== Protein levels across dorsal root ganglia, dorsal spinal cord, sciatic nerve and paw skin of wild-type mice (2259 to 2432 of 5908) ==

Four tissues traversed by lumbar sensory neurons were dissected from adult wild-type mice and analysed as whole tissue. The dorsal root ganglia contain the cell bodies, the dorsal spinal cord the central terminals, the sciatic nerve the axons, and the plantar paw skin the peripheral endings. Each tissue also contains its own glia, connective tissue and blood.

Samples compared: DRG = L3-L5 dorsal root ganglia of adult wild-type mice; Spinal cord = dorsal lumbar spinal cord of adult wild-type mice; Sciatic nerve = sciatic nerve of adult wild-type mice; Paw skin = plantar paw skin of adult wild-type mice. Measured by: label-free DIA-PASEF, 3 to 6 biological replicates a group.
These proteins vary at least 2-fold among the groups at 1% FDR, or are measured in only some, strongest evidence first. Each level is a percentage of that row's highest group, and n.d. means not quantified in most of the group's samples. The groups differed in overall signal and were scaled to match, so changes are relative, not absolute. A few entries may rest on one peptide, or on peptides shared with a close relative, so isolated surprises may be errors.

Glod4 (Glyoxalase domain-containing protein 4) [Q9CPV4]: DRG = 28, Spinal cord = 42, Sciatic nerve = 100, Paw skin = 42; Enpp3 (Ectonucleotide pyrophosphatase/phosphodiesterase family member 3) [Q6DYE8]: DRG = 13, Spinal cord = n.d., Sciatic nerve = 76, Paw skin = 100; Eci1 (Enoyl-CoA delta isomerase 1, mitochondrial) [P42125]: DRG = 44, Spinal cord = 73, Sciatic nerve = 100, Paw skin = 25; Eif3d (Eukaryotic translation initiation factor 3 subunit D) [O70194]: DRG = 63, Spinal cord = 32, Sciatic nerve = 33, Paw skin = 100; Pcyox1l (Prenylcysteine oxidase 1-like) [Q8C7K6]: DRG = 100, Spinal cord = 29, Sciatic nerve = 36, Paw skin = n.d.; Faf2 (FAS-associated factor 2) [Q3TDN2]: DRG = 56, Spinal cord = 100, Sciatic nerve = 29, Paw skin = 48; Ephb2 (Ephrin type-B receptor 2) [P54763]: DRG = 37, Spinal cord = 26, Sciatic nerve = 100, Paw skin = n.d.; Hmbox1 (Homeobox-containing protein 1) [Q8BJA3]: DRG = 100, Spinal cord = 32, Sciatic nerve = 31, Paw skin = 25; Myorg (Myogenesis-regulating glycosidase) [Q69ZQ1]: DRG = 55, Spinal cord = 100, Sciatic nerve = 20, Paw skin = n.d.; Adsl (Adenylosuccinate lyase) [P54822]: DRG = 26, Spinal cord = 100, Sciatic nerve = 56, Paw skin = 24; Hspa12a (Heat shock 70 kDa protein 12A) [Q8K0U4]: DRG = 48, Spinal cord = 56, Sciatic nerve = 100, Paw skin = 25; Sh3kbp1 (SH3 domain-containing kinase-binding protein 1) [Q8R550]: DRG = 28, Spinal cord = 100, Sciatic nerve = 53, Paw skin = 79; Rps5 (Small ribosomal subunit protein uS7) [P97461]: DRG = 100, Spinal cord = 29, Sciatic nerve = 31, Paw skin = 75; Mff (Mitochondrial fission factor) [Q6PCP5]: DRG = 70, Spinal cord = 100, Sciatic nerve = 32, Paw skin = 23; Snx9 (Sorting nexin-9) [Q91VH2]: DRG = 49, Spinal cord = 24, Sciatic nerve = 68, Paw skin = 100; Eipr1 (EARP and GARP complex-interacting protein 1) [Q8K0G5]: DRG = 100, Spinal cord = 97, Sciatic nerve = 77, Paw skin = 25; Lgals9 (Galectin-9) [O08573]: DRG = 83, Spinal cord = 29, Sciatic nerve = 100, Paw skin = 40.
Pea15 (Astrocytic phosphoprotein PEA-15) [Q62048]: DRG = 38, Spinal cord = 36, Sciatic nerve = 100, Paw skin = 14; Slc25a1 (Tricarboxylate transport protein, mitochondrial) [Q8JZU2]: DRG = 96, Spinal cord = 82, Sciatic nerve = 100, Paw skin = 27; Magee1 (Melanoma-associated antigen E1) [Q6PCZ4]: DRG = 100, Spinal cord = 20, Sciatic nerve = n.d., Paw skin = n.d.; Luzp1 (Leucine zipper protein 1) [Q8R4U7]: DRG = 47, Spinal cord = 100, Sciatic nerve = 52, Paw skin = 32; Dgkq (Diacylglycerol kinase theta) [Q6P5E8]: DRG = 22, Spinal cord = 100, Sciatic nerve = 20, Paw skin = 27; P3h1 (Prolyl 3-hydroxylase 1) [Q3V1T4]: DRG = 19, Spinal cord = n.d., Sciatic nerve = 44, Paw skin = 100; Rnf40 (E3 ubiquitin-protein ligase BRE1B) [Q3U319]: DRG = 100, Spinal cord = 45, Sciatic nerve = 26, Paw skin = 90; Ube3b (Ubiquitin-protein ligase E3B) [Q9ES34]: DRG = 56, Spinal cord = 45, Sciatic nerve = 100, Paw skin = 24; Tsr2 (Pre-rRNA-processing protein TSR2 homolog) [Q8C8T8]: DRG = 59, Spinal cord = 100, Sciatic nerve = 63, Paw skin = 20; Slc9a1 (Sodium/hydrogen exchanger 1) [Q61165]: DRG = 29, Spinal cord = 100, Sciatic nerve = 41, Paw skin = 42; Rgs7bp (Regulator of G-protein signaling 7-binding protein) [Q8BQP9]: DRG = 46, Spinal cord = 100, Sciatic nerve = 24, Paw skin = n.d.; Tufm (Elongation factor Tu, mitochondrial) [Q8BFR5]: DRG = 49, Spinal cord = 100, Sciatic nerve = 38, Paw skin = 31; Gstm4 (Glutathione S-transferase Mu 4) [Q8R5I6]: DRG = 24, Spinal cord = 100, Sciatic nerve = 46, Paw skin = 80; Tmed9 (Transmembrane emp24 domain-containing protein 9) [Q99KF1]: DRG = 100, Spinal cord = 32, Sciatic nerve = 28, Paw skin = 69; Arsa (Arylsulfatase A) [P50428]: DRG = 100, Spinal cord = 75, Sciatic nerve = 78, Paw skin = 22; S1pr1 (Sphingosine 1-phosphate receptor 1) [O08530]: DRG = 16, Spinal cord = 100, Sciatic nerve = n.d., Paw skin = n.d.; Rapgef4 (Rap guanine nucleotide exchange factor 4) [Q9EQZ6]: DRG = 28, Spinal cord = 100, Sciatic nerve = 66, Paw skin = n.d..
Ddx46 (Probable ATP-dependent RNA helicase DDX46) [Q569Z5]: DRG = 65, Spinal cord = 31, Sciatic nerve = 31, Paw skin = 100; Pmm2 (Phosphomannomutase 2) [Q9Z2M7]: DRG = 28, Spinal cord = 36, Sciatic nerve = 42, Paw skin = 100; Lrrc75a (Leucine-rich repeat-containing protein 75A) [Q7TSF4]: DRG = 38, Spinal cord = 23, Sciatic nerve = 100, Paw skin = n.d.; Atat1 (Alpha-tubulin N-acetyltransferase 1) [Q8K341]: DRG = 20, Spinal cord = 100, Sciatic nerve = 25, Paw skin = n.d.; Cradd (Death domain-containing protein CRADD) [O88843]: DRG = 23, Spinal cord = 48, Sciatic nerve = 100, Paw skin = 50; Usp10 (Ubiquitin carboxyl-terminal hydrolase 10) [P52479]: DRG = 87, Spinal cord = 47, Sciatic nerve = 31, Paw skin = 100; Agt (Angiotensinogen) [P11859]: DRG = 25, Spinal cord = 19, Sciatic nerve = 100, Paw skin = 37; Gdi2 (Rab GDP dissociation inhibitor beta) [Q61598]: DRG = 33, Spinal cord = 62, Sciatic nerve = 100, Paw skin = 61; Cygb (Cytoglobin) [Q9CX80]: DRG = 24, Spinal cord = 100, Sciatic nerve = 83, Paw skin = 68; Specc1l (Cytospin-A) [Q2KN98]: DRG = 100, Spinal cord = 36, Sciatic nerve = 30, Paw skin = n.d.; Dctn6 (Dynactin subunit 6) [Q9WUB4]: DRG = 21, Spinal cord = 23, Sciatic nerve = 20, Paw skin = 100; Hmga2 (High mobility group protein HMGI-C) [P52927]: DRG = 11, Spinal cord = n.d., Sciatic nerve = 100, Paw skin = n.d.; Msh6 (DNA mismatch repair protein Msh6) [P54276]: DRG = 25, Spinal cord = 42, Sciatic nerve = n.d., Paw skin = 100; Katnb1 (Katanin p80 WD40 repeat-containing subunit B1) [Q8BG40]: DRG = 64, Spinal cord = 99, Sciatic nerve = 100, Paw skin = 27; Bccip (BRCA2 and CDKN1A-interacting protein) [Q9CWI3]: DRG = 32, Spinal cord = 17, Sciatic nerve = 32, Paw skin = 100; Sdha (Succinate dehydrogenase [ubiquinone] flavoprotein subunit, mitochondrial) [Q8K2B3]: DRG = 47, Spinal cord = 100, Sciatic nerve = 39, Paw skin = 24; Grik2 (Glutamate receptor ionotropic, kainate 2) [P39087]: DRG = 16, Spinal cord = 100, Sciatic nerve = n.d., Paw skin = n.d..
Ssb (Lupus La protein homolog) [P32067]: DRG = 91, Spinal cord = 48, Sciatic nerve = 31, Paw skin = 100; Dhcr24 (Delta(24)-sterol reductase) [Q8VCH6]: DRG = 63, Spinal cord = 23, Sciatic nerve = 27, Paw skin = 100; Ripk3 (Receptor-interacting serine/threonine-protein kinase 3) [Q9QZL0]: DRG = n.d., Spinal cord = n.d., Sciatic nerve = 9, Paw skin = 100; Ubr4 (E3 ubiquitin-protein ligase UBR4) [A2AN08]: DRG = 88, Spinal cord = 100, Sciatic nerve = 37, Paw skin = 46; Ggt7 (Glutathione hydrolase 7) [Q99JP7]: DRG = 57, Spinal cord = 100, Sciatic nerve = 25, Paw skin = n.d.; Dlat (Dihydrolipoyllysine-residue acetyltransferase component of pyruvate dehydrogenase complex, mitochondrial) [Q8BMF4]: DRG = 50, Spinal cord = 100, Sciatic nerve = 39, Paw skin = 25; Tbca (Tubulin-specific chaperone A) [P48428]: DRG = 42, Spinal cord = 63, Sciatic nerve = 100, Paw skin = 18; Elac2 (Zinc phosphodiesterase ELAC protein 2) [Q80Y81]: DRG = 44, Spinal cord = 28, Sciatic nerve = 24, Paw skin = 100; Krtcap2 (Dolichyl-diphosphooligosaccharide--protein glycosyltransferase subunit KCP2) [Q5RL79]: DRG = 100, Spinal cord = 18, Sciatic nerve = 19, Paw skin = 52; Nutf2 (Nuclear transport factor 2) [P61971]: DRG = 33, Spinal cord = 63, Sciatic nerve = 100, Paw skin = 25; Heatr3 (HEAT repeat-containing protein 3) [Q8BQM4]: DRG = 57, Spinal cord = 21, Sciatic nerve = n.d., Paw skin = 100; Sgip1 (SH3-containing GRB2-like protein 3-interacting protein 1) [Q8VD37]: DRG = 85, Spinal cord = 100, Sciatic nerve = 27, Paw skin = n.d.; Araf (Serine/threonine-protein kinase A-Raf) [P04627]: DRG = 51, Spinal cord = 73, Sciatic nerve = 100, Paw skin = 29; Pcnx3 (Pecanex-like protein 3) [Q8VI59]: DRG = 18, Spinal cord = 28, Sciatic nerve = 100, Paw skin = 20; Aup1 (Lipid droplet-regulating VLDL assembly factor AUP1) [P70295]: DRG = 100, Spinal cord = 68, Sciatic nerve = 42, Paw skin = 23; Slc25a12 (Electrogenic aspartate/glutamate antiporter SLC25A12, mitochondrial) [Q8BH59]: DRG = 48, Spinal cord = 100, Sciatic nerve = 37, Paw skin = 22; Mapk1 (Mitogen-activated protein kinase 1) [P63085]: DRG = 60, Spinal cord = 83, Sciatic nerve = 100, Paw skin = 31.
Dnaaf5 (Dynein axonemal assembly factor 5) [B9EJR8]: DRG = 100, Spinal cord = 22, Sciatic nerve = 50, Paw skin = 49; Gatad2a (Transcriptional repressor p66 alpha) [Q8CHY6]: DRG = 26, Spinal cord = 21, Sciatic nerve = 30, Paw skin = 100; Slc13a3 (Na(+)/dicarboxylate cotransporter 3) [Q91Y63]: DRG = 9, Spinal cord = 100, Sciatic nerve = n.d., Paw skin = n.d.; Mtap (S-methyl-5'-thioadenosine phosphorylase) [Q9CQ65]: DRG = 28, Spinal cord = 49, Sciatic nerve = 100, Paw skin = 29; Lmcd1 (LIM and cysteine-rich domains protein 1) [Q8VEE1]: DRG = 17, Spinal cord = 17, Sciatic nerve = 48, Paw skin = 100; Ifit3 (Interferon-induced protein with tetratricopeptide repeats 3) [Q64345]: DRG = 53, Spinal cord = 22, Sciatic nerve = 100, Paw skin = 23; Wdr61: DRG = 63, Spinal cord = 55, Sciatic nerve = 30, Paw skin = 100; Aldh4a1 (Delta-1-pyrroline-5-carboxylate dehydrogenase, mitochondrial) [Q8CHT0]: DRG = 30, Spinal cord = 37, Sciatic nerve = 100, Paw skin = 32; Dclk2 (Serine/threonine-protein kinase DCLK2) [Q6PGN3]: DRG = 31, Spinal cord = 60, Sciatic nerve = 100, Paw skin = n.d.; Cfl2 (Cofilin-2) [P45591]: DRG = 43, Spinal cord = 100, Sciatic nerve = 61, Paw skin = 20; Mboat7 (Membrane-bound acylglycerophosphatidylinositol O-acyltransferase MBOAT7) [Q8CHK3]: DRG = 36, Spinal cord = 100, Sciatic nerve = 23, Paw skin = 44; Ssr1 (Translocon-associated protein subunit alpha) [Q9CY50]: DRG = 100, Spinal cord = 27, Sciatic nerve = 47, Paw skin = 99; S100a4 (Protein S100-A4) [P07091]: DRG = 21, Spinal cord = n.d., Sciatic nerve = 53, Paw skin = 100; Cyb5r1 (NADH-cytochrome b5 reductase 1) [Q9DB73]: DRG = 100, Spinal cord = 52, Sciatic nerve = 67, Paw skin = 26; Cdc5l (Cell division cycle 5-like protein) [Q6A068]: DRG = 57, Spinal cord = 38, Sciatic nerve = 31, Paw skin = 100; Qrsl1 (Glutamyl-tRNA(Gln) amidotransferase subunit A, mitochondrial) [Q9CZN8]: DRG = 77, Spinal cord = 100, Sciatic nerve = 44, Paw skin = 25; Ktn1 (Kinectin) [Q61595]: DRG = 100, Spinal cord = 36, Sciatic nerve = 29, Paw skin = 54.
Scg3 (Secretogranin-3) [P47867]: DRG = 100, Spinal cord = 21, Sciatic nerve = 30, Paw skin = n.d.; Prpsap1 (Phosphoribosyl pyrophosphate synthase-associated protein 1) [Q9D0M1]: DRG = 40, Spinal cord = 100, Sciatic nerve = 41, Paw skin = 32; Nifk (MKI67 FHA domain-interacting nucleolar phosphoprotein) [Q91VE6]: DRG = 27, Spinal cord = 18, Sciatic nerve = n.d., Paw skin = 100; Sun2 (SUN domain-containing protein 2) [Q8BJS4]: DRG = 56, Spinal cord = 25, Sciatic nerve = 58, Paw skin = 100; Cmklr1 (Chemerin-like receptor 1) [P97468]: DRG = 19, Spinal cord = n.d., Sciatic nerve = 100, Paw skin = 39; Ndufb11 (NADH dehydrogenase [ubiquinone] 1 beta subcomplex subunit 11, mitochondrial) [O09111]: DRG = 35, Spinal cord = 100, Sciatic nerve = 23, Paw skin = 20; Isoc1 (Isochorismatase domain-containing protein 1) [Q91V64]: DRG = 33, Spinal cord = 67, Sciatic nerve = 96, Paw skin = 100; Oxct1 (Succinyl-CoA:3-ketoacid coenzyme A transferase 1, mitochondrial) [Q9D0K2]: DRG = 51, Spinal cord = 100, Sciatic nerve = 28, Paw skin = 42; Hnrnpa1 (Heterogeneous nuclear ribonucleoprotein A1) [P49312]: DRG = 100, Spinal cord = 74, Sciatic nerve = 30, Paw skin = 70; Ear1/Ear2 (Eosinophil cationic protein 1) [P97426]: DRG = 9, Spinal cord = n.d., Sciatic nerve = 78, Paw skin = 100; Lims1 (LIM and senescent cell antigen-like-containing domain protein 1) [Q99JW4]: DRG = 96, Spinal cord = 22, Sciatic nerve = 100, Paw skin = 77; Pdia4 (Protein disulfide-isomerase A4) [P08003]: DRG = 100, Spinal cord = 33, Sciatic nerve = 50, Paw skin = 33; Ocrl (Inositol polyphosphate 5-phosphatase OCRL) [Q6NVF0]: DRG = 100, Spinal cord = 64, Sciatic nerve = 30, Paw skin = 34; Rps6ka4 (Ribosomal protein S6 kinase alpha-4) [Q9Z2B9]: DRG = 35, Spinal cord = 24, Sciatic nerve = 30, Paw skin = 100; Lig3 (DNA ligase 3) [P97386]: DRG = 42, Spinal cord = 35, Sciatic nerve = 17, Paw skin = 100; Slc16a1 (Monocarboxylate transporter 1) [P53986]: DRG = 63, Spinal cord = 59, Sciatic nerve = 100, Paw skin = 24; Coro1c (Coronin-1C) [Q9WUM4]: DRG = 33, Spinal cord = 100, Sciatic nerve = 34, Paw skin = 96.
Rpl14 (Large ribosomal subunit protein eL14) [Q9CR57]: DRG = 88, Spinal cord = 28, Sciatic nerve = 26, Paw skin = 100; Ddost (Dolichyl-diphosphooligosaccharide--protein glycosyltransferase 48 kDa subunit) [O54734]: DRG = 100, Spinal cord = 33, Sciatic nerve = 40, Paw skin = 69; Fxyd7 (FXYD domain-containing ion transport regulator 7) [P59648]: DRG = 17, Spinal cord = 100, Sciatic nerve = 65, Paw skin = n.d.; Msra (Mitochondrial peptide methionine sulfoxide reductase) [Q9D6Y7]: DRG = 41, Spinal cord = 100, Sciatic nerve = 75, Paw skin = 20; Fntb (Protein farnesyltransferase subunit beta) [Q8K2I1]: DRG = 56, Spinal cord = 59, Sciatic nerve = 100, Paw skin = 24; Rpl13a (Large ribosomal subunit protein uL13) [P19253]: DRG = 89, Spinal cord = 29, Sciatic nerve = 29, Paw skin = 100; Capns1 (Calpain small subunit 1) [O88456]: DRG = 47, Spinal cord = 43, Sciatic nerve = 100, Paw skin = 25; Ndufv3 (NADH dehydrogenase [ubiquinone] flavoprotein 3, mitochondrial) [Q8BK30]: DRG = 74, Spinal cord = 100, Sciatic nerve = 19, Paw skin = n.d.; Trmt5 (tRNA (guanine(37)-N(1))-methyltransferase) [Q9D0C4]: DRG = 39, Spinal cord = 26, Sciatic nerve = 21, Paw skin = 100; Baiap2l1 (BAR/IMD domain-containing adapter protein 2-like 1) [Q9DBJ3]: DRG = 69, Spinal cord = 26, Sciatic nerve = 54, Paw skin = 100; Slc12a2 (Solute carrier family 12 member 2) [P55012]: DRG = 55, Spinal cord = 100, Sciatic nerve = 36, Paw skin = 26; Fkbp4 (Peptidyl-prolyl cis-trans isomerase FKBP4) [P30416]: DRG = 100, Spinal cord = 64, Sciatic nerve = 52, Paw skin = 30; Ubash3b (Ubiquitin-associated and SH3 domain-containing protein B) [Q8BGG7]: DRG = 100, Spinal cord = 52, Sciatic nerve = 63, Paw skin = 24; Tmed1 (Transmembrane emp24 domain-containing protein 1) [Q3V009]: DRG = 70, Spinal cord = 20, Sciatic nerve = 65, Paw skin = 100; Rpp38 (Ribonuclease P protein subunit p38) [Q80UU2]: DRG = 41, Spinal cord = 14, Sciatic nerve = 19, Paw skin = 100; Spast (Spastin) [Q9QYY8]: DRG = 32, Spinal cord = 99, Sciatic nerve = 100, Paw skin = 78; Bend6 (BEN domain-containing protein 6) [Q6PFX2]: DRG = 14, Spinal cord = 100, Sciatic nerve = n.d., Paw skin = n.d..
Spice1 (Spindle and centriole-associated protein 1) [Q8C804]: DRG = 100, Spinal cord = n.d., Sciatic nerve = 16, Paw skin = n.d.; Csad (Cysteine sulfinic acid decarboxylase) [Q9DBE0]: DRG = 40, Spinal cord = 29, Sciatic nerve = 100, Paw skin = 52; Alkbh3 (Alpha-ketoglutarate-dependent dioxygenase alkB homolog 3) [Q8K1E6]: DRG = 100, Spinal cord = 97, Sciatic nerve = 63, Paw skin = 24; Rgcc (Regulator of cell cycle RGCC) [Q9DBX1]: DRG = 81, Spinal cord = 22, Sciatic nerve = 100, Paw skin = 15; Fkbp10 (Peptidyl-prolyl cis-trans isomerase FKBP10) [Q61576]: DRG = 21, Spinal cord = n.d., Sciatic nerve = 36, Paw skin = 100; Xpo4 (Exportin-4) [Q9ESJ0]: DRG = 29, Spinal cord = 29, Sciatic nerve = 73, Paw skin = 100; Cdc23 (Cell division cycle protein 23 homolog) [Q8BGZ4]: DRG = 100, Spinal cord = 55, Sciatic nerve = 28, Paw skin = 50; Tpm1/Tpm2/Tpm3 (Tropomyosin alpha-1 chain) [P58771]: DRG = 22, Spinal cord = 10, Sciatic nerve = 85, Paw skin = 100; Tmc7 (Transmembrane channel-like protein 7) [Q8C428]: DRG = 15, Spinal cord = 100, Sciatic nerve = 73, Paw skin = n.d.; Ccdc47 (PAT complex subunit CCDC47) [Q9D024]: DRG = 88, Spinal cord = 100, Sciatic nerve = 29, Paw skin = 50; Med1 (Mediator of RNA polymerase II transcription subunit 1) [Q925J9]: DRG = 36, Spinal cord = 15, Sciatic nerve = n.d., Paw skin = 100; Lrpprc (Leucine-rich PPR motif-containing protein, mitochondrial) [Q6PB66]: DRG = 75, Spinal cord = 100, Sciatic nerve = 29, Paw skin = 31; Mbp (Myelin basic protein) [P04370]: DRG = 63, Spinal cord = 49, Sciatic nerve = 100, Paw skin = 21; Specc1 (Cytospin-B) [Q5SXY1]: DRG = 23, Spinal cord = 80, Sciatic nerve = 100, Paw skin = n.d.; Lman2 (Vesicular integral-membrane protein VIP36) [Q9DBH5]: DRG = 68, Spinal cord = 29, Sciatic nerve = 100, Paw skin = 37; Peak1 (Inactive tyrosine-protein kinase PEAK1) [Q69Z38]: DRG = 100, Spinal cord = 26, Sciatic nerve = 56, Paw skin = 19; Fetub (Fetuin-B) [Q9QXC1]: DRG = 16, Spinal cord = n.d., Sciatic nerve = 100, Paw skin = 41.
Gnl3l (Guanine nucleotide-binding protein-like 3-like protein) [Q6PGG6]: DRG = 61, Spinal cord = 55, Sciatic nerve = 22, Paw skin = 100; Pecam1 (Platelet endothelial cell adhesion molecule) [Q08481]: DRG = 31, Spinal cord = 24, Sciatic nerve = 100, Paw skin = 80; Pycr2 (Pyrroline-5-carboxylate reductase 2) [Q922Q4]: DRG = 55, Spinal cord = 100, Sciatic nerve = 25, Paw skin = 74; Dnajb14 (DnaJ homolog subfamily B member 14) [Q149L6]: DRG = 100, Spinal cord = 59, Sciatic nerve = 24, Paw skin = n.d.; Emc4 (ER membrane protein complex subunit 4) [Q9CZX9]: DRG = 100, Spinal cord = 59, Sciatic nerve = 31, Paw skin = 69; Nfkb1 (Nuclear factor NF-kappa-B p105 subunit) [P25799]: DRG = 68, Spinal cord = 29, Sciatic nerve = 100, Paw skin = 63; C2cd5 (C2 domain-containing protein 5) [Q7TPS5]: DRG = 50, Spinal cord = 100, Sciatic nerve = 29, Paw skin = n.d.; Ehd1/Ehd3 (EH domain-containing protein 1) [Q9WVK4]: DRG = 46, Spinal cord = 42, Sciatic nerve = 100, Paw skin = 26; Rbpj (Recombining binding protein suppressor of hairless) [P31266]: DRG = 20, Spinal cord = n.d., Sciatic nerve = 13, Paw skin = 100; Tmem87b (Transmembrane protein 87B) [Q8BKU8]: DRG = 100, Spinal cord = 19, Sciatic nerve = 27, Paw skin = n.d.; Calu (Calumenin) [O35887]: DRG = 61, Spinal cord = 29, Sciatic nerve = 100, Paw skin = 42; Atp2b1/Atp2b4 (Plasma membrane calcium-transporting ATPase 1) [G5E829]: DRG = 38, Spinal cord = 100, Sciatic nerve = 36, Paw skin = 28; Hspa5 (Endoplasmic reticulum chaperone BiP) [P20029]: DRG = 100, Spinal cord = 30, Sciatic nerve = 56, Paw skin = 53; Psat1 (Phosphoserine aminotransferase) [Q99K85]: DRG = 32, Spinal cord = 100, Sciatic nerve = 40, Paw skin = 48; Ceacam1 (Cell adhesion molecule CEACAM1) [P31809]: DRG = 42, Spinal cord = 18, Sciatic nerve = 100, Paw skin = 42; Arhgap44 (Rho GTPase-activating protein 44) [Q5SSM3]: DRG = 29, Spinal cord = 100, Sciatic nerve = 38, Paw skin = n.d.; Nckap1 (Nck-associated protein 1) [P28660]: DRG = 33, Spinal cord = 52, Sciatic nerve = 39, Paw skin = 100.
Stx7 (Syntaxin-7) [O70439]: DRG = 96, Spinal cord = 88, Sciatic nerve = 100, Paw skin = 29; H1-3 (Histone H1.3) [P43277]: DRG = 51, Spinal cord = 17, Sciatic nerve = 38, Paw skin = 100; Igsf3 (Immunoglobulin superfamily member 3) [Q6ZQA6]: DRG = 40, Spinal cord = 100, Sciatic nerve = 46, Paw skin = 27; Trp53i11 (Tumor protein p53-inducible protein 11) [Q4QQM4]: DRG = 25, Spinal cord = 100, Sciatic nerve = n.d., Paw skin = 19; Phldb1 (Pleckstrin homology-like domain family B member 1) [Q6PDH0]: DRG = 58, Spinal cord = 33, Sciatic nerve = 100, Paw skin = 28; Fahd1 (Oxaloacetate tautomerase FAHD1, mitochondrial) [Q8R0F8]: DRG = 31, Spinal cord = 100, Sciatic nerve = 45, Paw skin = 28; Capn2 (Calpain-2 catalytic subunit) [O08529]: DRG = 50, Spinal cord = 43, Sciatic nerve = 100, Paw skin = 31; Snd1 (Staphylococcal nuclease domain-containing protein 1) [Q78PY7]: DRG = 76, Spinal cord = 34, Sciatic nerve = 100, Paw skin = 71; Ywhab/Ywhag (14-3-3 protein beta/alpha) [Q9CQV8]: DRG = 45, Spinal cord = 100, Sciatic nerve = 54, Paw skin = 10; Cmip (C-Maf-inducing protein) [Q9D486]: DRG = 100, Spinal cord = 90, Sciatic nerve = 31, Paw skin = 29; Naa15 (N-alpha-acetyltransferase 15, NatA auxiliary subunit) [Q80UM3]: DRG = 70, Spinal cord = 37, Sciatic nerve = 31, Paw skin = 100; Bpnt1 (3'(2'),5'-bisphosphate nucleotidase 1) [Q9Z0S1]: DRG = 43, Spinal cord = 96, Sciatic nerve = 100, Paw skin = 32; Ctbp1/Ctbp2 (C-terminal-binding protein 1) [O88712]: DRG = 47, Spinal cord = 100, Sciatic nerve = 26, Paw skin = 43; Galm (Galactose mutarotase) [Q8K157]: DRG = 28, Spinal cord = 37, Sciatic nerve = 100, Paw skin = 48; Tbc1d10b (TBC1 domain family member 10B) [Q8BHL3]: DRG = 49, Spinal cord = 100, Sciatic nerve = 39, Paw skin = 29; Tmem35a (Novel acetylcholine receptor chaperone) [Q9D328]: DRG = 100, Spinal cord = 85, Sciatic nerve = 22, Paw skin = n.d.; Wdr46 (WD repeat-containing protein 46) [Q9Z0H1]: DRG = 23, Spinal cord = 15, Sciatic nerve = n.d., Paw skin = 100.
Kcnab3 (Voltage-gated potassium channel subunit beta-3) [P97382]: DRG = 12, Spinal cord = 100, Sciatic nerve = n.d., Paw skin = n.d.; Ulk2 (Serine/threonine-protein kinase ULK2) [Q9QY01]: DRG = 12, Spinal cord = 27, Sciatic nerve = n.d., Paw skin = 100; Eef1d (Elongation factor 1-delta) [P57776]: DRG = 100, Spinal cord = 32, Sciatic nerve = 48, Paw skin = 80; Ndufs1 (NADH-ubiquinone oxidoreductase 75 kDa subunit, mitochondrial) [Q91VD9]: DRG = 43, Spinal cord = 100, Sciatic nerve = 38, Paw skin = 25.